Human GNS166 glioma stem cells untreated or exposed to the multitarget compounds FRB44 or FRB56 [1-159 of 638]

GNS166 are patient-derived glioblastoma stem-like cells grown as adherent neural stem cell cultures in serum-free medium with EGF and FGF. FRB44 and FRB56 are indole-based multitarget small molecules built by fusing Contilisant with the HDAC6 inhibitor Tubastatin A. Unlike Tubastatin A, which is usually regarded as HDAC6-selective, the fused compounds were found to inhibit HDAC1 more strongly. They were designed to inhibit monoamine oxidases, cholinesterases and histone deacetylases, to antagonise the histamine H3 receptor and to activate the sigma-1 receptor. The cells were left untreated or exposed to 5 µM of either compound.

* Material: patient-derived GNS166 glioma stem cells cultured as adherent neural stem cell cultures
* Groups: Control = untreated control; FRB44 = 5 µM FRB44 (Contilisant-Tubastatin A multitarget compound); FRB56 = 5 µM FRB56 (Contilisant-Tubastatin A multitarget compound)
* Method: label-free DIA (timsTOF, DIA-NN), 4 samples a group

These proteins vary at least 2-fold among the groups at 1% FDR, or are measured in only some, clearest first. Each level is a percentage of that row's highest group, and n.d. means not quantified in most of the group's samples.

symbol	protein	Control	FRB44	FRB56
HSPA2	Heat shock-related 70 kDa protein 2	6	100	90
SERPINI1	Neuroserpin	7	68	100
TGM2	Protein-glutamine gamma-glutamyltransferase 2	11	100	83
PEG10	Retrotransposon-derived protein PEG10	15	46	100
AXL	Tyrosine-protein kinase receptor UFO	100	20	14
CPM	Carboxypeptidase M	15	98	100
PBK	Lymphokine-activated killer T-cell-originated protein kinase	100	17	15
NGFR	Tumor necrosis factor receptor superfamily member 16	14	100	82
H1-0	Histone H1.0	14	74	100
LRRC41	Leucine-rich repeat-containing protein 41	100	20	14
CA3	Carbonic anhydrase 3	15	100	96
SLC16A3	Monocarboxylate transporter 4	19	100	90
TPX2	Targeting protein for Xklp2	100	21	19
IVNS1ABP	Influenza virus NS1A-binding protein	100	22	19
AURKA	Aurora kinase A	100	11	18
CDKN1A	Cyclin-dependent kinase inhibitor 1	21	100	98
PLA2G4A	Cytosolic phospholipase A2	21	85	100
ASMTL	Probable bifunctional dTTP/UTP pyrophosphatase/methyltransferase protein	20	93	100
RRM2	Ribonucleoside-diphosphate reductase subunit M2	100	19	25
RACGAP1	Rac GTPase-activating protein 1	100	22	19
ABCG2	Broad substrate specificity ATP-binding cassette transporter ABCG2	14	100	80
LDOC1	Protein LDOC1	17	71	100
KCNN4	Intermediate conductance calcium-activated potassium channel protein 4	100	20	12
PHYHIPL	Phytanoyl-CoA hydroxylase-interacting protein-like	21	100	92
PCLAF	PCNA-associated factor	100	14	10
KIFC1	Kinesin-like protein KIFC1	100	24	23
GALNT5	Polypeptide N-acetylgalactosaminyltransferase 5	100	27	19
INCENP	Inner centromere protein	100	21	21
LMCD1	LIM and cysteine-rich domains protein 1	26	100	100
TP53	Cellular tumor antigen p53	100	31	21
RAB3A	Ras-related protein Rab-3A	19	75	100
REEP6	Receptor expression-enhancing protein 6	18	76	100
BCHE	Cholinesterase	22	100	79
KIF20B	Kinesin-like protein KIF20B	100	14	20
PLCD1	1-phosphatidylinositol 4,5-bisphosphate phosphodiesterase delta-1	28	91	100
MBD3	Methyl-CpG-binding domain protein 3	100	18	29
IQGAP3	Ras GTPase-activating-like protein IQGAP3	100	31	27
MFAP5	Microfibrillar-associated protein 5	100	20	11
GDAP1	Ganglioside-induced differentiation-associated protein 1	23	84	100
ANLN	Anillin	100	30	24
GTSE1	G2 and S phase-expressed protein 1	100	15	21
PRC1	Protein regulator of cytokinesis 1	100	23	25
THEMIS2	Protein THEMIS2	24	79	100
TRIP6	Thyroid receptor-interacting protein 6	100	30	24
NUSAP1	Nucleolar and spindle-associated protein 1	100	24	23
COL6A1	Collagen alpha-1(VI) chain	100	25	25
AURKB	Aurora kinase B	100	22	18
ARG2	Arginase-2, mitochondrial	22	67	100
COL5A2	Collagen alpha-2(V) chain	100	27	22
CDCA8	Borealin	100	21	27
CDK1	Cyclin-dependent kinase 1	100	27	27
KIF22	Kinesin-like protein KIF22	100	25	28
FSTL1	Follistatin-related protein 1	100	37	25
PLK1	Serine/threonine-protein kinase PLK1	100	21	17
CCNB1	G2/mitotic-specific cyclin-B1	100	37	27
DLGAP5	Disks large-associated protein 5	100	27	24
SLC2A3	Solute carrier family 2, facilitated glucose transporter member 3	25	77	100
NTRK3	NT-3 growth factor receptor	100	27	21
LIPA	Lysosomal acid lipase/cholesteryl ester hydrolase	28	88	100
RAB3B	Ras-related protein Rab-3B	28	100	90
UBE2C	Ubiquitin-conjugating enzyme E2 C	100	16	n.d.
MAP2	Microtubule-associated protein 2	17	100	96
CDCA5	Sororin	100	24	30
TNS3	Tensin-3	100	44	32
GTF2I	General transcription factor II-I	100	37	33
TNC	Tenascin	100	40	18
PAIP2	Polyadenylate-binding protein-interacting protein 2	8	84	100
GBP5	Guanylate-binding protein 5	25	79	100
KIF20A	Kinesin-like protein KIF20A	100	27	29
RAB6B	Ras-related protein Rab-6B	22	100	86
KIF2C	Kinesin-like protein KIF2C	100	32	32
CORO1A	Coronin-1A	28	92	100
COL18A1	Collagen alpha-1(XVIII) chain	100	36	32
BCORL1	BCL-6 corepressor-like protein 1	24	85	100
TSPAN9	Tetraspanin-9	100	34	31
ARL4A	ADP-ribosylation factor-like protein 4A	23	69	100
DIRAS2	GTP-binding protein Di-Ras2	25	95	100
SPAG5	Sperm-associated antigen 5	100	30	36
TEAD3	Transcriptional enhancer factor TEF-5	100	21	27
RCN3	Reticulocalbin-3	25	87	100
ESCO2	N-acetyltransferase ESCO2	100	n.d.	26
CA2	Carbonic anhydrase 2	25	100	94
ZNF629	Zinc finger protein 629	100	35	26
CCNE1	G1/S-specific cyclin-E1	34	100	85
ABAT	4-aminobutyrate aminotransferase, mitochondrial	29	83	100
MAP2K6	Dual specificity mitogen-activated protein kinase kinase 6	24	76	100
CKAP2	Cytoskeleton-associated protein 2	100	24	24
CIP2A	Protein CIP2A	100	36	35
MCM8	DNA helicase MCM8	100	31	19
HOXB3	Homeobox protein Hox-B3	100	28	n.d.
TCF25	Ribosome quality control complex subunit TCF25	100	41	36
CCND3	G1/S-specific cyclin-D3	31	84	100
LRP8	Low-density lipoprotein receptor-related protein 8	100	55	37
ESPL1	Separin	100	22	28
LLGL2	LLGL scribble cell polarity complex component 2	29	100	92
GLRX	Glutaredoxin-1	29	100	89
CRABP2	Cellular retinoic acid-binding protein 2	26	99	100
GCLC	Glutamate--cysteine ligase catalytic subunit	38	95	100
TIFA	TRAF-interacting protein with FHA domain-containing protein A	32	100	88
RYBP	RING1 and YY1-binding protein	26	72	100
PCDH19	Protocadherin-19	30	90	100
RBM47	RNA-binding protein 47	30	100	73
CENPO	Centromere protein O	100	33	31
GSN	Gelsolin	33	100	100
EPHA2	Ephrin type-A receptor 2	100	52	38
ZNF655	Zinc finger protein 655	100	45	12
CLDN10	Claudin-10	26	100	83
TYMS	Thymidylate synthase	100	47	38
MASTL	Serine/threonine-protein kinase greatwall	100	21	n.d.
MICALL1	MICAL-like protein 1	100	37	35
ATN1	Atrophin-1	100	32	17
ULBP2	UL16-binding protein 2	34	75	100
CKAP2L	Cytoskeleton-associated protein 2-like	100	38	29
GPRIN1	G protein-regulated inducer of neurite outgrowth 1	31	99	100
PRXL2C	Peroxiredoxin-like 2C	100	31	25
MAPRE3	Microtubule-associated protein RP/EB family member 3	35	85	100
ZC3H7B	Zinc finger CCCH domain-containing protein 7B	100	44	38
ECT2	Protein ECT2	100	29	30
RRM1	Ribonucleoside-diphosphate reductase large subunit	100	47	40
HDAC7	Histone deacetylase 7	100	21	15
TRIM22	E3 ubiquitin-protein ligase TRIM22	100	34	31
FPGS	Folylpolyglutamate synthase, mitochondrial	100	32	33
TNFRSF12A	Tumor necrosis factor receptor superfamily member 12A	100	21	20
SRXN1	Sulfiredoxin-1	28	80	100
ORMDL2	ORM1-like protein 2	25	70	100
ITGB4	Integrin beta-4	100	49	39
SPATS2L	SPATS2-like protein	100	47	39
NCAPH2	Condensin-2 complex subunit H2	100	33	25
NR2F1	COUP transcription factor 1	100	48	35
TMEM205	Transmembrane protein 205	34	98	100
CUL7	Cullin-7	100	33	32
AKT1S1	Proline-rich AKT1 substrate 1	100	37	33
ANKRD11	Ankyrin repeat domain-containing protein 11	100	68	26
ANKRD52	Serine/threonine-protein phosphatase 6 regulatory ankyrin repeat subunit C	100	36	30
MAPT	Microtubule-associated protein tau	22	98	100
ZNF608	Zinc finger protein 608	32	88	100
VSNL1	Visinin-like protein 1	33	100	93
DNAJC1	DnaJ homolog subfamily C member 1	37	84	100
CDC25C	M-phase inducer phosphatase 3	100	n.d.	26
PTPRG	Receptor-type tyrosine-protein phosphatase gamma	100	32	29
GNAI1	Guanine nucleotide-binding protein G(i) subunit alpha-1	25	100	84
ELAVL3	ELAV-like protein 3	41	92	100
PAG1	Phosphoprotein associated with glycosphingolipid-enriched microdomains 1	29	88	100
NEDD4L	E3 ubiquitin-protein ligase NEDD4-like	42	91	100
KEAP1	Kelch-like ECH-associated protein 1	100	42	38
TBC1D7	TBC1 domain family member 7	40	85	100
FBLIM1	Filamin-binding LIM protein 1	100	44	37
TSPAN13	Tetraspanin-13	35	100	97
HIP1R	Huntingtin-interacting protein 1-related protein	43	100	97
SH3GL2	Endophilin-A1	34	98	100
PROCR	Endothelial protein C receptor	40	100	77
PACC1	Proton-activated chloride channel	41	78	100
GCA	Grancalcin	38	93	100
COL11A1	Collagen alpha-1(XI) chain	100	40	35
RAD18	E3 ubiquitin-protein ligase RAD18	100	44	45
KANSL2	KAT8 regulatory NSL complex subunit 2	100	23	n.d.
CBX8	Chromobox protein homolog 8	37	84	100
AJUBA	LIM domain-containing protein ajuba	100	30	43
PTGFRN	Prostaglandin F2 receptor negative regulator	100	52	45

Cell-cycle and mitotic proteins such as AURKA, TPX2, RRM2, PBK, KIFC1, INCENP and RACGAP1 are highest in untreated cells and drop to between about a tenth and a quarter of that level in both treated groups; TK1 falls less, to about two-fifths. The CDK inhibitor p21 (CDKN1A), histone H1.0 and TGM2 rise, and p53 falls; this pattern fits a growth arrest of the kind HDAC inhibitors cause. The two compounds give very similar profiles, and all samples come from a single patient-derived line.